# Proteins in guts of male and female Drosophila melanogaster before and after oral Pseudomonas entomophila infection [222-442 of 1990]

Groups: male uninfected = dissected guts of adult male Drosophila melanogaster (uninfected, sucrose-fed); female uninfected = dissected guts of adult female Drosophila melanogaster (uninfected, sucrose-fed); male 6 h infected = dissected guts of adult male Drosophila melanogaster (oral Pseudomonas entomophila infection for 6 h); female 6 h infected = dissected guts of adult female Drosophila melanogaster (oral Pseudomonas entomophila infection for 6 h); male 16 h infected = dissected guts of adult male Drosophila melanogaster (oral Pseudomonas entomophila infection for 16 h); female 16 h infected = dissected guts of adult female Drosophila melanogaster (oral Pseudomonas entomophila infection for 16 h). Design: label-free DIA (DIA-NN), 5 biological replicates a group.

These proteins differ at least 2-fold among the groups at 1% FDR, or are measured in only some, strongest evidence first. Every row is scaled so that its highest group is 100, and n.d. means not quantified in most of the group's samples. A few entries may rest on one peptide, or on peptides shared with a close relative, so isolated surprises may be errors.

Gene	Description	Organism	male uninfected	female uninfected	male 6 h infected	female 6 h infected	male 16 h infected	female 16 h infected
Acbp3	Acyl-CoA binding protein 3, isoform A	Drosophila melanogaster	46	100	25	49	19	27
Ccdc58	Protein MIX23	Drosophila melanogaster	39	100	24	50	23	34
Acsx5	RE54693p	Drosophila melanogaster	22	41	47	75	57	100
Dmel\CG5793	oxaloacetate tautomerase	Drosophila melanogaster	62	24	84	36	100	41
P5CDh1	Multifunctional fusion protein	Drosophila melanogaster	43	22	82	31	100	63
pzg	LD15904p	Drosophila melanogaster	66	21	89	61	100	80
Picot	Putative inorganic phosphate cotransporter	Drosophila melanogaster	62	100	29	47	21	23
ATPsynbeta	ATP synthase subunit beta, mitochondrial	Drosophila melanogaster	42	24	94	65	99	100
vkg	Viking, isoform A	Drosophila melanogaster	53	100	28	33	13	12
drpr	Protein draper	Drosophila melanogaster	70	100	37	41	31	21
Karybeta3	FI07923p	Drosophila melanogaster	30	23	53	55	62	100
Dmel\CG7632	SD17025p	Drosophila melanogaster	34	19	98	67	100	93
Pgi	Glucose-6-phosphate isomerase	Drosophila melanogaster	95	27	100	40	99	39
Dmel\CG8132	omega-amidase	Drosophila melanogaster	57	31	86	46	100	58
RnrS	Ribonucleoside-diphosphate reductase subunit M2	Drosophila melanogaster	n.d.	71	13	40	31	100
Dmel\CG32054	Major facilitator superfamily (MFS) profile domain-containing protein	Drosophila melanogaster	100	65	45	39	33	22
Dmel\CG17996	COX assembly mitochondrial protein	Drosophila melanogaster	47	100	34	65	13	30
p8	RH17958p	Drosophila melanogaster	65	100	22	18	25	25
Syb	Synaptobrevin	Drosophila melanogaster	63	100	31	44	22	29
alpha-Est7	Carboxylic ester hydrolase	Drosophila melanogaster	55	31	94	40	100	58
Acat1	Acetyl-CoA acetyltransferase 1, isoform A	Drosophila melanogaster	49	27	88	60	100	89
Ance	Angiotensin-converting enzyme	Drosophila melanogaster	100	100	38	30	22	20
alpha-Spec	Spectrin alpha chain	Drosophila melanogaster	43	27	93	49	100	92
EG:8D8.3	EG:8D8.3 protein	Drosophila melanogaster	55	100	27	65	25	30
FeCh	Ferrochelatase, mitochondrial	Drosophila melanogaster	36	28	85	39	100	76
Vha55	V-type proton ATPase subunit B	Drosophila melanogaster	36	27	78	59	94	100
Glt	Glutactin	Drosophila melanogaster	39	20	89	45	100	90
Lfg	AT21555p	Drosophila melanogaster	59	100	29	39	18	29
Dmel\CG3164	Uncharacterized protein, isoform H	Drosophila melanogaster	54	100	37	57	28	36
Dmel\CG11961	FXNA-like protease	Drosophila melanogaster	48	100	35	65	28	50
Dmel\CG33181	Uncharacterized protein, isoform C	Drosophila melanogaster	43	100	32	48	16	34
CG30049-PA	Peptidase_M28 domain-containing protein	Drosophila melanogaster	69	100	40	48	n.d.	16
P5CS	Delta-1-pyrroline-5-carboxylate synthase	Drosophila melanogaster	63	33	93	42	100	53
Dmel\CG1236	Glyoxylate reductase/hydroxypyruvate reductase	Drosophila melanogaster	34	25	69	44	100	69
Pde8	High affinity cAMP-specific and IBMX-insensitive 3',5'-cyclic phosphodiesterase 8	Drosophila melanogaster	41	22	71	39	100	65
Arp3	Actin-related protein 3	Drosophila melanogaster	36	27	78	49	93	100
Dmel\CG8728	Mitochondrial-processing peptidase subunit alpha	Drosophila melanogaster	28	26	77	39	100	89
Cs1	Probable citrate synthase, mitochondrial	Drosophila melanogaster	27	33	68	49	92	100
eIF3f1	Eukaryotic translation initiation factor 3 subunit F-1	Drosophila melanogaster	19	24	55	57	83	100
Gmppa	Mannose-1-phosphate guanylyltransferase regulatory subunit alpha	Drosophila melanogaster	39	26	86	50	100	91
Dmel\CG9394	Glycerophosphocholine phosphodiesterase	Drosophila melanogaster	53	100	14	15	n.d.	n.d.
Manf	Mesencephalic astrocyte-derived neurotrophic factor homolog	Drosophila melanogaster	45	100	28	37	25	31
Npc1b	NPC intracellular cholesterol transporter 1 homolog 1b	Drosophila melanogaster	51	100	36	55	24	39
Surf4	Surfeit locus protein 4 homolog	Drosophila melanogaster	51	100	29	48	30	41
CG30041;CG30043	FXNA-like protease	Drosophila melanogaster	36	100	n.d.	32	n.d.	17
Mccc1	GM14617p	Drosophila melanogaster	57	29	98	73	100	95
Gs2	Glutamine synthetase 2 cytoplasmic	Drosophila melanogaster	31	25	76	38	100	74
Taldo	Probable transaldolase	Drosophila melanogaster	64	30	100	40	90	45
Dmel\CG6908	Uncharacterized protein, isoform A	Drosophila melanogaster	64	23	100	42	90	54
Dmel\CG6067	Peptidase S1 domain-containing protein	Drosophila melanogaster	27	28	80	61	78	100
pAbp	Polyadenylate-binding protein	Drosophila melanogaster	33	27	75	57	92	100
mt:ND1	NADH-ubiquinone oxidoreductase chain 1	Drosophila melanogaster	40	100	28	36	10	31
Ufm1	Ubiquitin-fold modifier 1	Drosophila melanogaster	33	13	85	74	90	100
BcDNA:LD22339	5'-deoxynucleotidase HDDC2	Drosophila melanogaster	30	65	42	97	34	100
CG5902	Uncharacterized protein CG5902	Drosophila melanogaster	24	100	n.d.	22	n.d.	11
Act5C	Actin-5C	Drosophila melanogaster	17	8	66	57	89	100
CG11740	RE08932p	Drosophila melanogaster	34	75	30	100	24	71
ALT	Alanine transaminase	Drosophila melanogaster	53	28	92	42	100	64
Acox57D-d	Acyl-coenzyme A oxidase	Drosophila melanogaster	29	66	47	100	46	93
Pal2	Peptidyl-alpha-hydroxyglycine alpha-amidating lyase 2	Drosophila melanogaster	100	80	59	36	45	26
Drat	Death resistor Adh domain containing target, isoform C	Drosophila melanogaster	100	50	79	35	54	27
P5cr-2	Pyrroline-5-carboxylate reductase	Drosophila melanogaster	43	28	70	34	100	52
PF1	PHD finger protein 12	Drosophila melanogaster	36	27	98	60	100	96
Idh	Isocitrate dehydrogenase	Drosophila melanogaster	61	26	93	46	100	54
AANATL5	Arylalkylamine N-acetyltransferase-like 5	Drosophila melanogaster	22	n.d.	99	16	100	20
CAH2	Carbonic anhydrase 2, isoform A	Drosophila melanogaster	92	29	100	48	99	46
Dmel\CG9663	GH24286p	Drosophila melanogaster	48	100	35	67	28	46
AGBE	1,4-alpha-glucan branching enzyme	Drosophila melanogaster	61	25	93	35	100	34
GstT4	GH16740p	Drosophila melanogaster	69	36	98	32	100	38
Dmel\CG4462	IP21853p	Drosophila melanogaster	67	100	26	32	27	21
betaGlu	Beta-glucuronidase	Drosophila melanogaster	100	100	59	41	48	27
rhea	Rhea, isoform B	Drosophila melanogaster	52	32	83	53	100	88
GstE7	Glutathione S transferase E7	Drosophila melanogaster	100	35	90	50	93	44
CG18479	protein-tyrosine-phosphatase	Drosophila melanogaster	100	42	80	35	63	29
Dmel\CG31267	Peptidase S1 domain-containing protein	Drosophila melanogaster	62	100	28	35	17	25
Dmel\CG10912	GH07575p	Drosophila melanogaster	42	100	31	37	19	28
Acbp1	Acyl-CoA binding protein 1, isoform A	Drosophila melanogaster	34	100	20	47	16	25
Inx7	Innexin inx7	Drosophila melanogaster	51	100	43	34	40	19
HDAC6	Histone deacetylase 6, isoform G	Drosophila melanogaster	40	30	92	47	100	65
Lamp1	Lysosome-associated membrane glycoprotein 5	Drosophila melanogaster	64	100	36	47	24	25
anon-WO0140519.208	LD45181p	Drosophila melanogaster	100	59	61	38	45	22
Dmel\CG2065	NADP-retinol dehydrogenase	Drosophila melanogaster	25	27	91	45	83	100
vas/bel	ATP-dependent RNA helicase vasa	Drosophila melanogaster	30	28	92	58	100	92
Spn43Ab	FI01422p	Drosophila melanogaster	26	22	34	41	43	100
Dmel\CG4390	S-formylglutathione hydrolase	Drosophila melanogaster	22	18	69	35	100	78
RpL29	Large ribosomal subunit protein eL29	Drosophila melanogaster	54	100	32	53	27	44
betaTub60D/betaTub85D/betaTub56D	Tubulin beta-3 chain	Drosophila melanogaster	34	29	77	68	100	93
Dmel\CG5921	Uncharacterized protein, isoform D	Drosophila melanogaster	52	27	94	44	100	62
Unc-115a	Uncoordinated 115a, isoform B	Drosophila melanogaster	75	31	96	70	100	85
Amyrel/Amy-p/Amy-d	Alpha-amylase-related protein	Drosophila melanogaster	56	100	21	32	16	15
RpL35	60S ribosomal protein L35	Drosophila melanogaster	51	100	33	47	27	40
Dmel\CG31548	Ketoreductase domain-containing protein	Drosophila melanogaster	41	30	81	52	100	73
RanGAP	Ran GTPase-activating protein	Drosophila melanogaster	33	29	66	37	100	92
CRAT	Carnitine O-Acetyl-Transferase, isoform A	Drosophila melanogaster	58	32	100	71	95	83
Pgk	Phosphoglycerate kinase	Drosophila melanogaster	60	34	90	49	100	65
Tsp42Ed	Tetraspanin	Drosophila melanogaster	60	100	40	56	28	36
CG11334	Methylthioribose-1-phosphate isomerase	Drosophila melanogaster	34	27	84	69	100	97
Adh	Alcohol dehydrogenase	Drosophila melanogaster	40	23	89	53	100	64
Dmel\CG7992	LP07257p	Drosophila melanogaster	52	100	20	33	19	25
mRpL36	Ribosomal protein	Drosophila melanogaster	60	100	40	61	29	43
Ect3	Beta-galactosidase	Drosophila melanogaster	70	100	51	89	35	72
pyd3	Beta-alanine synthase	Drosophila melanogaster	41	24	76	44	100	85
ATPsynCF6	ATP synthase-coupling factor 6, mitochondrial	Drosophila melanogaster	47	100	26	43	28	27
Dmel\CG6283	RE56633p	Drosophila melanogaster	100	38	40	17	n.d.	n.d.
Mtpbeta	acetyl-CoA C-acyltransferase	Drosophila melanogaster	45	36	89	58	100	92
Got2	Aspartate aminotransferase	Drosophila melanogaster	46	34	78	35	100	58
Fmo-2	Flavin-containing monooxygenase	Drosophila melanogaster	63	27	100	40	92	59
Rrp40	Exosome complex component RRP40	Drosophila melanogaster	34	33	65	58	97	100
i207	FI20216p1	Drosophila melanogaster	48	100	23	36	28	35
Dmel\CG34176	Uncharacterized protein	Drosophila melanogaster	71	100	27	44	19	26
Cyp12c1	Probable cytochrome P450 12c1, mitochondrial	Drosophila melanogaster	65	29	100	57	92	72
Ifrd1	Interferon-related developmental regulator 1	Drosophila melanogaster	38	29	63	63	70	100
Dmel\CG18765	IP10846p	Drosophila melanogaster	58	24	100	45	85	43
Sec23	Protein transport protein SEC23	Drosophila melanogaster	48	32	88	63	93	100
Dmel\CG16986	GEO12033p1	Drosophila melanogaster	74	26	85	42	100	58
carboxypeptidase b1	RE13502p	Drosophila melanogaster	80	100	36	36	25	22
fau	Protein anoxia up-regulated	Drosophila melanogaster	58	10	90	75	89	100
eIF3i	Eukaryotic translation initiation factor 3 subunit I	Drosophila melanogaster	35	30	72	55	88	100
CG7194	Cyclic GMP-AMP synthase-like protein	Drosophila melanogaster	37	100	35	85	30	71
Creld	RE58433p	Drosophila melanogaster	53	100	35	55	31	42
Adk2	Adenosine kinase	Drosophila melanogaster	39	28	67	48	100	89
GstD8	Glutathione S transferase D8	Drosophila melanogaster	88	24	94	42	100	42
Dmel\CG1674	Uncharacterized protein, isoform L	Drosophila melanogaster	39	25	69	36	100	72
CG15018	LP22879p	Drosophila melanogaster	54	36	75	33	100	53
Dmel\CG11891	AT27361p	Drosophila melanogaster	27	n.d.	100	38	94	90
hutU	Urocanate hydratase	Pseudomonas entomophila	n.d.	n.d.	21	100	13	20
M7BP	Myosin-7a binding protein, isoform M	Drosophila melanogaster	37	23	67	34	100	68
Cndp2	Carnosine dipeptidase 2, isoform A	Drosophila melanogaster	38	31	90	47	100	72
CRIF	Growth arrest and DNA damage-inducible proteins-interacting protein 1	Drosophila melanogaster	45	100	35	51	28	37
Dmel\CG8675	CG8675-PA	Drosophila melanogaster	50	83	32	88	38	100
nebu	HL01062p	Drosophila melanogaster	82	100	48	63	34	34
Jwa	PRA1 family protein	Drosophila melanogaster	45	100	28	37	25	31
jagn	Protein jagunal	Drosophila melanogaster	49	100	32	54	25	45
Idh3b	Isocitric dehydrogenase subunit beta	Drosophila melanogaster	43	32	93	63	100	85
Dmel\CG42371	GH19557p	Drosophila melanogaster	87	100	57	67	42	39
MetRS	Methionine--tRNA ligase, cytoplasmic	Drosophila melanogaster	42	31	75	66	84	100
Mybbp1A	Myb-binding protein 1A	Drosophila melanogaster	44	100	30	55	42	65
Idh3g	Isocitrate dehydrogenase (NAD(+)) 3 non-catalytic subunit gamma, isoform A	Drosophila melanogaster	59	31	90	54	100	80
Dmel\CG10505	Uncharacterized protein	Drosophila melanogaster	100	60	78	41	73	26
CG1161	Uncharacterized protein CG1161	Drosophila melanogaster	53	100	37	44	29	32
TyrRS	Tyrosine--tRNA ligase	Drosophila melanogaster	34	28	64	61	73	100
CAH1	Carbonic anhydrase	Drosophila melanogaster	63	28	88	50	100	60
CG3884-RB	IP19903p	Drosophila melanogaster	46	30	74	72	84	100
Irp-1A	Cytoplasmic aconitate hydratase	Drosophila melanogaster	57	31	92	54	100	63
GlyRS	Glycine--tRNA ligase	Drosophila melanogaster	41	38	79	65	87	100
Dmel\CG7458	FI24011p1	Drosophila melanogaster	97	100	62	57	37	27
Pgcl	FI01813p	Drosophila melanogaster	27	100	35	78	40	40
Pp2A-29B	Serine/threonine-protein phosphatase PP2A 65 kDa regulatory subunit	Drosophila melanogaster	46	32	88	55	100	91
Acox1	Acyl-coenzyme A oxidase 1	Drosophila melanogaster	49	31	97	45	100	40
ND-75	NADH-ubiquinone oxidoreductase 75 kDa subunit, mitochondrial	Drosophila melanogaster	42	37	91	55	100	95
Dmel\CG1637	Purple acid phosphatase	Drosophila melanogaster	61	100	28	29	18	19
Tsp29Fa	Tetraspanin	Drosophila melanogaster	53	100	34	55	25	34
Decay	AT03047p	Drosophila melanogaster	43	32	89	53	100	93
Gp150	Gp150, isoform D	Drosophila melanogaster	100	98	37	36	37	53
ZnT63C	Zinc transporter 63C, isoform F	Drosophila melanogaster	56	100	39	42	22	25
arx	Gametocyte-specific factor 1 homolog	Drosophila melanogaster	41	100	29	51	35	51
mRpS34	Mitochondrial ribosomal protein S34	Drosophila melanogaster	24	25	80	52	87	100
mt:Cyt-b	Cytochrome b	Drosophila melanogaster	48	100	35	43	29	33
Vha36-1	V-type proton ATPase subunit D 1	Drosophila melanogaster	48	100	37	52	33	37
Glo1	Lactoylglutathione lyase	Drosophila melanogaster	53	100	35	51	26	38
Desat1	Desaturase 1, isoform A	Drosophila melanogaster	68	100	30	33	22	23
fabZ	3-hydroxyacyl-[acyl-carrier-protein] dehydratase FabZ	Pseudomonas entomophila	n.d.	n.d.	21	100	19	32
Dmel\CG14120	DNA/RNA non-specific endonuclease domain-containing protein	Drosophila melanogaster	93	100	43	53	29	35
Glyp	Glycogen phosphorylase	Drosophila melanogaster	53	29	94	42	100	47
Spn42Dc	Serpin 42Dc, isoform A	Drosophila melanogaster	46	32	73	45	100	67
Dmel\CG42376	GH09380p1	Drosophila melanogaster	51	100	33	51	24	33
ksh	Protein kish	Drosophila melanogaster	41	100	23	57	22	32
Dmel\CG5767	DUF725 domain-containing protein	Drosophila melanogaster	34	100	27	25	26	n.d.
Dmel\CG5126	LD42035p	Drosophila melanogaster	54	27	100	46	94	60
pepA	Probable cytosol aminopeptidase	Pseudomonas entomophila	n.d.	n.d.	17	100	17	30
RpL34a	60S ribosomal protein L34	Drosophila melanogaster	65	100	35	65	31	50
BG:DS07851.4	DUF3472 domain-containing protein	Drosophila melanogaster	100	n.d.	20	20	20	26
Dmel\CG4607	RH58543p	Drosophila melanogaster	83	31	100	48	69	28
CG5340	LD12611p	Drosophila melanogaster	44	23	77	48	100	59
mtSSB	Single-stranded DNA-binding protein, mitochondrial	Drosophila melanogaster	47	100	35	48	31	38
RpS15Ab	Small ribosomal subunit protein uS8B	Drosophila melanogaster	42	100	34	72	29	47
Tom6	GEO13367p1	Drosophila melanogaster	49	100	29	73	24	34
Dmel\CG9921	RE16337p	Drosophila melanogaster	52	100	24	57	22	35
Dmel\CG6891	Coactosin-like protein	Drosophila melanogaster	53	100	41	65	31	40
Prosalpha5	Proteasome subunit alpha type-5	Drosophila melanogaster	50	26	80	55	100	88
Prp19	Pre-mRNA-processing factor 19	Drosophila melanogaster	44	26	89	45	99	100
Dmel\CG4563	RE01528p	Drosophila melanogaster	60	84	21	100	14	95
Dmel\CG1213	GH17672p	Drosophila melanogaster	100	57	66	39	56	25
Dmel\CG9512	GH11762p	Drosophila melanogaster	60	30	100	44	87	47
CG9332	Glyoxylate reductase/hydroxypyruvate reductase	Drosophila melanogaster	70	25	92	55	100	52
RpS9	Small ribosomal subunit protein uS4	Drosophila melanogaster	50	100	35	56	35	46
RpS23	Small ribosomal subunit protein uS12	Drosophila melanogaster	53	100	34	56	33	46
AC	GH08173p	Drosophila melanogaster	50	100	20	25	n.d.	15
beta-PheRS	Phenylalanine--tRNA ligase beta subunit	Drosophila melanogaster	42	35	79	59	100	100
CT42567	Putative inorganic phosphate cotransporter	Drosophila melanogaster	67	100	37	63	22	24
Tps1	BcDNA.GH08860	Drosophila melanogaster	57	26	85	40	100	43
FOHSDR	GH01837p	Drosophila melanogaster	81	45	95	47	100	40
Ar4	LD24696p	Drosophila melanogaster	49	38	92	47	100	65
BEST:GH11240	Bifunctional purine biosynthesis protein ATIC	Drosophila melanogaster	64	29	81	61	100	94
Hsc70Cb	Hsc70Cb, isoform G	Drosophila melanogaster	40	37	74	61	93	100
Dmel\CG11825	Uncharacterized protein, isoform C	Drosophila melanogaster	30	100	22	37	16	23
CT9987	GH07301p	Drosophila melanogaster	100	26	76	31	61	26
Dmel\CG18547	IP11040p	Drosophila melanogaster	96	50	100	45	99	39
Zasp52	PDZ and LIM domain protein Zasp	Drosophila melanogaster	57	29	85	63	100	84
PAN2	PAN2-PAN3 deadenylation complex catalytic subunit PAN2	Drosophila melanogaster	51	27	84	53	100	77
Spase25	Signal peptidase complex subunit 2	Drosophila melanogaster	65	100	38	55	35	45
Rpn11	26S proteasome non-ATPase regulatory subunit 14	Drosophila melanogaster	42	26	71	49	100	88
Hsc70-3	Endoplasmic reticulum chaperone BiP	Drosophila melanogaster	51	37	89	62	100	98
Porin2	GH26960p	Drosophila melanogaster	100	33	70	14	69	19
AdipoR	Adiponectin receptor protein	Drosophila melanogaster	48	100	23	41	22	30
Pfas	Phosphoribosylformylglycinamidine synthase	Drosophila melanogaster	40	28	94	62	100	85
CG1733	LD47544p	Drosophila melanogaster	43	22	61	58	88	100
Oatp33Ea	Solute carrier organic anion transporter family member	Drosophila melanogaster	100	67	63	48	53	35
CCT3	T-complex protein 1 subunit gamma	Drosophila melanogaster	39	38	58	67	72	100
Npc2a	NPC intracellular cholesterol transporter 2 homolog a	Drosophila melanogaster	55	100	30	65	26	46
Cyp6d5	Probable cytochrome P450 6d5	Drosophila melanogaster	83	29	100	54	73	39
Hsc70-5	Heat shock 70 kDa protein cognate 5	Drosophila melanogaster	41	36	80	59	91	100
SmD3	Small nuclear ribonucleoprotein Sm D3	Drosophila melanogaster	59	100	34	53	34	33
Fatp3	Fatty acid transport protein 3, isoform A	Drosophila melanogaster	56	34	100	59	96	71
ND-ACP	Acyl carrier protein, mitochondrial	Drosophila melanogaster	67	15	80	52	98	100
Klp98A	Kinesin-like protein Klp98A	Drosophila melanogaster	44	100	35	36	30	33
Vha68-1/Vha68-2	V-type proton ATPase catalytic subunit A isoform 1	Drosophila melanogaster	41	33	85	76	96	100
fabA	3-hydroxydecanoyl-[acyl-carrier-protein] dehydratase	Pseudomonas entomophila	n.d.	n.d.	30	100	20	38
Cyp6g1	Cytochrome P450 6g1	Drosophila melanogaster	91	44	100	34	64	33
CG13364	Translation machinery-associated protein 7 homolog	Drosophila melanogaster	52	100	34	58	28	52
Cyp28d1	Probable cytochrome P450 28d1	Drosophila melanogaster	80	38	97	39	100	41